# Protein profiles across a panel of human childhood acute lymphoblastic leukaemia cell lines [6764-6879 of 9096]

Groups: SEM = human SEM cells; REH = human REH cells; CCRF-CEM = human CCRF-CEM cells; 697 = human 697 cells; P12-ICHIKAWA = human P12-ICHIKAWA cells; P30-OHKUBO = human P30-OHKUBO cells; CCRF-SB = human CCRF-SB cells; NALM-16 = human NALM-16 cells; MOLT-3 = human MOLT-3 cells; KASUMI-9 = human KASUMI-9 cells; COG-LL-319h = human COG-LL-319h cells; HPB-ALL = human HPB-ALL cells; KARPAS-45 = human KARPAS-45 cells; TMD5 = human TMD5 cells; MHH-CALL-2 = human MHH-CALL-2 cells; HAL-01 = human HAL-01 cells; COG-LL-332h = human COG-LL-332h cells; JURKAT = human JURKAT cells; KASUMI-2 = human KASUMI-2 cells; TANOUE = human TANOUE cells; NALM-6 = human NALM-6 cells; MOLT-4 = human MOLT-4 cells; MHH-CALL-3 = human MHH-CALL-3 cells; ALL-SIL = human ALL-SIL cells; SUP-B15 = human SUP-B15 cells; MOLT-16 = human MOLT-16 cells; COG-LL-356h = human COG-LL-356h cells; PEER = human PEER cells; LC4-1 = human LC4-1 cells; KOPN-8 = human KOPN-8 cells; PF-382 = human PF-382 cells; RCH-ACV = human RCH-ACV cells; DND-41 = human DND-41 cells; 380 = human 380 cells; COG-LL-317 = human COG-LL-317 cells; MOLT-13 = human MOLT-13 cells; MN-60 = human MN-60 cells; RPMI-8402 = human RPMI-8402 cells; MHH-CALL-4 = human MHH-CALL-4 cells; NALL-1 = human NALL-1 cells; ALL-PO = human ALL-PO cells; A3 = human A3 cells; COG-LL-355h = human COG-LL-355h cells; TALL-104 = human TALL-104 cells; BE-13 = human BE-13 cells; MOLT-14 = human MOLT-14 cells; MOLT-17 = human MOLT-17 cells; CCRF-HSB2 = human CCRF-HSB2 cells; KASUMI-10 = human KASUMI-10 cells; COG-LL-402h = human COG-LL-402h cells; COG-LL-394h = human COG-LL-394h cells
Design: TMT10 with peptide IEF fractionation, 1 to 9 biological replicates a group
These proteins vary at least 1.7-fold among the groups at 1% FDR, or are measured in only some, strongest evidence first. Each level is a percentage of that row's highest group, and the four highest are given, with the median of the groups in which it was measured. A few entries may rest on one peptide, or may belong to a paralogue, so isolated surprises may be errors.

symbol,protein,levels
GON7,EKC/KEOPS complex subunit GON7,"PEER (100), BE-13 (90), KASUMI-10 (86), MOLT-14 (83), median of 51 (65)"
ZUP1,Zinc finger-containing ubiquitin peptidase 1,"JURKAT (100), MOLT-16 (79), KARPAS-45 (79), HPB-ALL (76), median of 51 (53)"
PPCS,Phosphopantothenate--cysteine ligase,"COG-LL-355h (100), TALL-104 (97), MHH-CALL-4 (97), COG-LL-394h (94), median of 51 (70)"
AUNIP,Aurora kinase A- and ninein-interacting protein,"HAL-01 (100), NALM-16 (86), NALL-1 (85), SEM (84), median of 51 (62)"
ZFAND1,AN1-type zinc finger protein 1,"SUP-B15 (100), P12-ICHIKAWA (80), HPB-ALL (79), MN-60 (79), median of 51 (61)"
SSH2,Protein phosphatase Slingshot homolog 2,"MOLT-3 (100), COG-LL-319h (96), MOLT-13 (96), COG-LL-394h (95), median of 51 (75)"
GATD1,Glutamine amidotransferase-like class 1 domain-containing protein 1,"TALL-104 (100), LC4-1 (100), KASUMI-2 (99), 697 (94), median of 51 (77)"
MECOM,Histone-lysine N-methyltransferase MECOM,"REH (100), RPMI-8402 (90), COG-LL-319h (36), HAL-01 (32), median of 19 (15)"
BTBD9,BTB/POZ domain-containing protein 9,"TALL-104 (100), MOLT-3 (87), CCRF-SB (77), JURKAT (76), median of 51 (57)"
ZNF668,Zinc finger protein 668,"TALL-104 (100), HPB-ALL (77), NALL-1 (70), MOLT-14 (67), median of 51 (55)"
RRAGD,Ras-related GTP-binding protein D,"COG-LL-394h (100), COG-LL-319h (93), NALM-6 (92), KASUMI-10 (88), median of 51 (60)"
ZCRB1,Zinc finger CCHC-type and RNA-binding motif-containing protein 1,"RPMI-8402 (100), HPB-ALL (96), MOLT-14 (95), DND-41 (92), median of 51 (69)"
ZNF787,Zinc finger protein 787,"MHH-CALL-4 (100), COG-LL-402h (96), 380 (84), P30-OHKUBO (83), median of 51 (56)"
HELLS,Lymphoid-specific helicase,"PEER (100), MOLT-4 (98), DND-41 (91), MOLT-3 (91), median of 51 (72)"
PDE1B,phosphodiesterase 1B,"KASUMI-10 (100), TMD5 (69), MHH-CALL-4 (66), KASUMI-9 (29), median of 20 (17)"
CYB5B,Cytochrome b5 type B,"LC4-1 (100), P30-OHKUBO (96), KASUMI-9 (90), CCRF-SB (89), median of 51 (74)"
PRKD3,Serine/threonine-protein kinase D3,"697 (100), ALL-PO (95), 380 (92), KOPN-8 (92), median of 51 (70)"
CDX2,Homeobox protein CDX-2,"NALM-16 (100), P30-OHKUBO (16), P12-ICHIKAWA (14), 697 (13), median of 8 (11)"
ZNF800,Zinc finger protein 800,"ALL-PO (100), KASUMI-2 (99), TALL-104 (99), DND-41 (98), median of 51 (71)"
SBK1,Serine/threonine-protein kinase SBK1,"PF-382 (100), MOLT-16 (79), RCH-ACV (73), PEER (46), median of 8 (20)"
SHFL,Shiftless antiviral inhibitor of ribosomal frameshifting protein,"RPMI-8402 (100), CCRF-SB (100), MOLT-14 (93), COG-LL-355h (86), median of 51 (55)"
TKTL2,Transketolase-like protein 2,"P12-ICHIKAWA (100), MOLT-13 (99), NALM-6 (92), RPMI-8402 (89), median of 51 (66)"
DNAL1,Dynein axonemal light chain 1,"MOLT-4 (100), BE-13 (87), MOLT-17 (86), MOLT-14 (86), median of 51 (67)"
MCAT,"Malonyl-CoA-acyl carrier protein transacylase, mitochondrial","MN-60 (100), TANOUE (91), BE-13 (82), LC4-1 (81), median of 51 (67)"
MCUR1,Mitochondrial calcium uniporter regulator 1,"MN-60 (100), MOLT-4 (98), MHH-CALL-4 (96), ALL-PO (96), median of 51 (72)"
LZIC,Protein LZIC,"DND-41 (100), CCRF-HSB2 (86), ALL-PO (85), RPMI-8402 (80), median of 51 (69)"
AATF,Protein AATF,"TANOUE (100), MN-60 (96), ALL-PO (96), JURKAT (85), median of 51 (71)"
DNAJA1,DnaJ homolog subfamily A member 1,"JURKAT (100), A3 (85), TANOUE (80), RPMI-8402 (76), median of 51 (57)"
RBM4,RNA-binding protein 4,"TANOUE (100), HPB-ALL (99), 697 (99), COG-LL-402h (98), median of 51 (86)"
RFX7,regulatory factor X7,"ALL-SIL (100), BE-13 (91), JURKAT (82), MOLT-4 (80), median of 51 (65)"
SLC25A17,Peroxisomal membrane protein PMP34,"COG-LL-356h (100), ALL-PO (95), PEER (91), MOLT-17 (89), median of 51 (59)"
DHX30,ATP-dependent RNA helicase DHX30,"697 (100), RPMI-8402 (92), ALL-PO (87), LC4-1 (86), median of 51 (72)"
KLHL22,Kelch-like protein 22,"MHH-CALL-3 (100), HAL-01 (96), A3 (88), SUP-B15 (86), median of 51 (62)"
TBL3,Transducin beta-like protein 3,"A3 (100), TANOUE (96), ALL-PO (95), JURKAT (91), median of 51 (70)"
MEIS2,Meis homeobox 2,"HPB-ALL (100), RPMI-8402 (74), MN-60 (56), PEER (55), median of 30 (32)"
PDAP1,28 kDa heat- and acid-stable phosphoprotein,"MOLT-4 (100), PEER (87), MOLT-3 (84), KASUMI-2 (82), median of 51 (65)"
ZNF567,Zinc finger protein 567,"P12-ICHIKAWA (100), 697 (93), LC4-1 (88), MHH-CALL-3 (83), median of 50 (60)"
PIP4P1,"Type 1 phosphatidylinositol 4,5-bisphosphate 4-phosphatase","COG-LL-355h (100), NALM-16 (94), TMD5 (77), 380 (75), median of 51 (55)"
AC092647.5,novel zinc finger protein 713 (ZNF713) and mitochondrial ribosomal protein S17 (MRPS17) protein,"697 (100), CCRF-SB (86), MN-60 (85), A3 (84), median of 51 (67)"
RBM19,Probable RNA-binding protein 19,"MN-60 (100), JURKAT (94), NALL-1 (93), A3 (91), median of 51 (72)"
DPH3,Diphthamide biosynthesis protein 3,"DND-41 (100), A3 (75), PEER (73), COG-LL-332h (68), median of 51 (42)"
MOSPD2,Motile sperm domain-containing protein 2,"KASUMI-10 (100), TALL-104 (86), COG-LL-394h (83), NALL-1 (81), median of 51 (65)"
OTOA,Otoancorin,"COG-LL-394h (100), COG-LL-319h (73), MHH-CALL-4 (58), PEER (22), median of 15 (14)"
MYO7A,Unconventional myosin-VIIa,"SUP-B15 (100), ALL-PO (70), TMD5 (25), MHH-CALL-2 (23), median of 29 (13)"
NMT1,Glycylpeptide N-tetradecanoyltransferase 1,"COG-LL-356h (100), CCRF-SB (99), ALL-PO (95), COG-LL-394h (89), median of 51 (74)"
ANAPC1,Anaphase-promoting complex subunit 1,"TANOUE (100), MN-60 (97), P12-ICHIKAWA (95), MOLT-4 (92), median of 51 (73)"
PIN1,Peptidyl-prolyl cis-trans isomerase NIMA-interacting 1,"COG-LL-332h (100), KARPAS-45 (95), COG-LL-317 (91), JURKAT (90), median of 51 (73)"
DMRT1,Doublesex- and mab-3-related transcription factor 1,"CCRF-SB (100), P12-ICHIKAWA (19), CCRF-CEM (14), MOLT-3 (12), median of 8 (11)"
PLEKHA8,Pleckstrin homology domain-containing family A member 8,"MOLT-13 (100), COG-LL-332h (91), PF-382 (75), ALL-SIL (74), median of 50 (47)"
CTSL,Procathepsin L,"COG-LL-355h (100), REH (85), 697 (30), MN-60 (18), median of 20 (15)"
RAB3B,Ras-related protein Rab-3B,"RPMI-8402 (100), CCRF-HSB2 (81), A3 (72), CCRF-SB (70), median of 48 (18)"
ERI3,ERI1 exoribonuclease 3,"ALL-PO (100), COG-LL-394h (92), MOLT-14 (90), NALL-1 (89), median of 51 (68)"
GAR1,H/ACA ribonucleoprotein complex subunit 1,"MN-60 (100), ALL-PO (92), NALL-1 (82), MHH-CALL-4 (77), median of 51 (60)"
SLTM,SAFB-like transcription modulator,"KARPAS-45 (100), HPB-ALL (98), COG-LL-402h (97), MHH-CALL-2 (87), median of 51 (72)"
HSP90AB1,Heat shock protein HSP 90-beta,"MN-60 (100), KARPAS-45 (99), MOLT-4 (98), JURKAT (98), median of 51 (79)"
IARS2,"Isoleucine--tRNA ligase, mitochondrial","697 (100), COG-LL-402h (99), SUP-B15 (97), COG-LL-355h (95), median of 51 (71)"
PAFAH1B1,Platelet-activating factor acetylhydrolase IB subunit beta,"COG-LL-355h (100), TALL-104 (99), MN-60 (96), COG-LL-394h (92), median of 51 (74)"
ACTN1,Alpha-actinin-1,"NALM-16 (100), COG-LL-394h (99), MHH-CALL-4 (94), KOPN-8 (93), median of 51 (56)"
ASPM,Abnormal spindle-like microcephaly-associated protein,"COG-LL-319h (100), MHH-CALL-3 (99), SUP-B15 (86), KASUMI-2 (76), median of 51 (60)"
RBM6,RNA-binding protein 6,"RPMI-8402 (100), PF-382 (82), COG-LL-402h (80), COG-LL-319h (80), median of 51 (70)"
ARHGAP11A,Rho GTPase-activating protein 11A,"KOPN-8 (100), CCRF-CEM (81), HPB-ALL (80), MOLT-16 (80), median of 51 (59)"
BRMS1,BRMS1 transcriptional repressor and anoikis regulator,"COG-LL-402h (100), MHH-CALL-3 (96), LC4-1 (95), MOLT-13 (94), median of 51 (82)"
RDH14,Retinol dehydrogenase 14,"COG-LL-355h (100), COG-LL-394h (98), COG-LL-402h (80), MN-60 (77), median of 51 (56)"
SREK1IP1,Protein SREK1IP1,"HPB-ALL (100), NALL-1 (88), COG-LL-319h (87), ALL-SIL (83), median of 51 (67)"
CENPX,Centromere protein X,"JURKAT (100), RPMI-8402 (86), MOLT-3 (79), A3 (78), median of 51 (60)"
MT-ND5,NADH-ubiquinone oxidoreductase chain 5,"COG-LL-402h (100), MHH-CALL-4 (89), COG-LL-355h (83), CCRF-SB (83), median of 51 (59)"
GORASP1,Golgi reassembly-stacking protein 1,"ALL-PO (100), COG-LL-355h (99), KASUMI-10 (88), TALL-104 (80), median of 51 (59)"
SKP2,S-phase kinase-associated protein 2,"COG-LL-332h (100), 697 (96), CCRF-CEM (95), SEM (84), median of 51 (61)"
ORAI2,Protein orai-2,"TALL-104 (100), P12-ICHIKAWA (91), TANOUE (89), KOPN-8 (84), median of 45 (51)"
DHX16,Pre-mRNA-splicing factor ATP-dependent RNA helicase DHX16,"JURKAT (100), A3 (97), PEER (89), MOLT-4 (88), median of 51 (70)"
FOS,Protein c-Fos,"TMD5 (100), LC4-1 (53), KASUMI-9 (46), MHH-CALL-2 (33), median of 30 (16)"
TSNAX,Translin-associated protein X,"COG-LL-355h (100), TMD5 (97), MN-60 (97), COG-LL-394h (96), median of 51 (75)"
ZNF226,Zinc finger protein 226,"REH (100), NALL-1 (98), RCH-ACV (92), 697 (91), median of 51 (76)"
AMIGO3,Amphoterin-induced protein 3,"P12-ICHIKAWA (100), CCRF-CEM (87), MOLT-14 (70), NALM-16 (69), median of 16 (30)"
ABCF3,ATP-binding cassette sub-family F member 3,"CCRF-SB (100), TANOUE (99), MN-60 (94), A3 (93), median of 51 (73)"
SLC17A5,Sialin,"COG-LL-355h (100), TMD5 (85), TALL-104 (84), SEM (65), median of 51 (48)"
TUT4,Terminal uridylyltransferase 4,"RPMI-8402 (100), 697 (96), BE-13 (95), COG-LL-355h (88), median of 51 (75)"
DNAJA2,DnaJ homolog subfamily A member 2,"TANOUE (100), MN-60 (91), KARPAS-45 (87), PEER (87), median of 51 (77)"
MAP2K2,Dual specificity mitogen-activated protein kinase kinase 2,"TALL-104 (100), CCRF-HSB2 (80), P12-ICHIKAWA (79), COG-LL-332h (72), median of 51 (55)"
MAPRE2,Microtubule-associated protein RP/EB family member 2,"COG-LL-317 (100), MOLT-17 (92), MHH-CALL-2 (85), JURKAT (80), median of 51 (60)"
MTNAP1,Mitochondrial nucleoid-associated protein 1,"MOLT-13 (100), ALL-SIL (96), MOLT-14 (92), COG-LL-355h (88), median of 51 (69)"
ZNF275,Zinc finger protein 275,"P12-ICHIKAWA (100), TALL-104 (96), CCRF-HSB2 (83), COG-LL-332h (77), median of 51 (55)"
HNRNPA3,Heterogeneous nuclear ribonucleoprotein A3,"NALL-1 (100), DND-41 (85), MHH-CALL-4 (84), 380 (84), median of 51 (75)"
BLOC1S4,Biogenesis of lysosome-related organelles complex 1 subunit 4,"COG-LL-355h (100), COG-LL-394h (100), TALL-104 (73), COG-LL-402h (65), median of 51 (52)"
ARMC6,Armadillo repeat-containing protein 6,"ALL-PO (100), TANOUE (92), A3 (88), PEER (88), median of 51 (64)"
RSU1,Ras suppressor protein 1,"NALL-1 (100), HPB-ALL (95), HAL-01 (94), COG-LL-356h (93), median of 51 (77)"
TLK2,Serine/threonine-protein kinase tousled-like 2,"RPMI-8402 (100), MOLT-4 (91), ALL-SIL (89), MOLT-13 (88), median of 51 (66)"
GCH1,GTP cyclohydrolase 1,"RPMI-8402 (100), TALL-104 (59), ALL-SIL (46), DND-41 (46), median of 51 (22)"
SGIP1,SH3GL interacting endocytic adaptor 1,"COG-LL-355h (100), P30-OHKUBO (13), CCRF-CEM (13), PF-382 (11), median of 9 (10)"
OAZ2,Ornithine decarboxylase antizyme 2,"KASUMI-2 (100), JURKAT (65), KASUMI-9 (62), SEM (60), median of 49 (34)"
GLS2,"Glutaminase liver isoform, mitochondrial","NALM-16 (100), CCRF-SB (29), LC4-1 (24), COG-LL-356h (24), median of 22 (17)"
FBN2,Fibrillin-2,"KASUMI-10 (100), COG-LL-319h (92), KASUMI-2 (85), SEM (83), median of 51 (30)"
RUVBL2,RuvB-like 2,"MN-60 (100), MOLT-14 (93), 380 (92), NALL-1 (91), median of 51 (77)"
PIM3,Serine/threonine-protein kinase pim-3,"JURKAT (100), A3 (70), SUP-B15 (68), TANOUE (65), median of 27 (41)"
MTRFR,Mitochondrial translation release factor in rescue,"COG-LL-394h (100), ALL-PO (94), NALL-1 (93), KARPAS-45 (84), median of 51 (59)"
PPM1A,Protein phosphatase 1A,"MOLT-3 (100), MOLT-14 (98), PF-382 (96), MN-60 (87), median of 51 (72)"
ZNF439,Zinc finger protein 439,"ALL-SIL (100), MOLT-4 (86), MHH-CALL-3 (83), HPB-ALL (80), median of 48 (40)"
PRKRIP1,PRKR-interacting protein 1,"MOLT-4 (100), MOLT-3 (89), PEER (82), JURKAT (82), median of 51 (64)"
AP2B1,AP-2 complex subunit beta,"TALL-104 (100), A3 (85), PEER (84), CCRF-HSB2 (83), median of 51 (68)"
NT5C2,Cytosolic purine 5'-nucleotidase,"MN-60 (100), 380 (92), REH (88), RPMI-8402 (87), median of 51 (60)"
VPS45,Vacuolar protein sorting-associated protein 45,"TALL-104 (100), DND-41 (94), CCRF-CEM (88), COG-LL-332h (87), median of 51 (72)"
NEMP2,Nuclear envelope integral membrane protein 2,"380 (100), COG-LL-332h (87), MOLT-13 (85), COG-LL-355h (81), median of 51 (61)"
PGRMC1,Membrane-associated progesterone receptor component 1,"PEER (100), BE-13 (87), SEM (85), RPMI-8402 (85), median of 51 (65)"
NOVA1,RNA-binding protein Nova-1,"PF-382 (100), ALL-SIL (97), COG-LL-355h (89), MOLT-4 (80), median of 31 (30)"
TAF9B,Transcription initiation factor TFIID subunit 9B,"DND-41 (100), COG-LL-319h (95), NALM-16 (94), MHH-CALL-2 (94), median of 51 (74)"
WDR24,GATOR2 complex protein WDR24,"PEER (100), COG-LL-355h (99), COG-LL-356h (96), CCRF-SB (90), median of 51 (71)"
MYG1,MYG1 exonuclease,"TANOUE (100), A3 (96), BE-13 (88), JURKAT (88), median of 51 (75)"
ZNF398,Zinc finger protein 398,"RPMI-8402 (100), KASUMI-2 (70), COG-LL-319h (61), MOLT-3 (59), median of 51 (39)"
HERC1,Probable E3 ubiquitin-protein ligase HERC1,"CCRF-SB (100), COG-LL-356h (93), MOLT-17 (86), KOPN-8 (86), median of 51 (67)"
SENP3,Sentrin-specific protease 3,"MN-60 (100), REH (95), NALM-6 (91), MOLT-3 (91), median of 51 (77)"
TXNDC11,Thioredoxin domain-containing protein 11,"CCRF-SB (100), TANOUE (89), KASUMI-10 (84), COG-LL-356h (74), median of 51 (59)"
VAPB,Vesicle-associated membrane protein-associated protein B/C,"MN-60 (100), MOLT-4 (91), COG-LL-394h (89), ALL-PO (88), median of 51 (62)"
RASSF7,Ras association domain-containing protein 7,"A3 (100), DND-41 (87), MOLT-3 (86), NALM-6 (80), median of 51 (64)"
ASTE1,Single-strand DNA endonuclease ASTE1,"HPB-ALL (100), CCRF-CEM (82), PEER (81), COG-LL-332h (75), median of 51 (63)"
MTFR1L,Mitochondrial fission regulator 1-like,"COG-LL-355h (100), COG-LL-394h (99), ALL-PO (71), KASUMI-9 (68), median of 51 (49)"
SLC35E4,Solute carrier family 35 member E4,"HPB-ALL (100), RPMI-8402 (23), CCRF-SB (19), MN-60 (16), median of 7 (16)"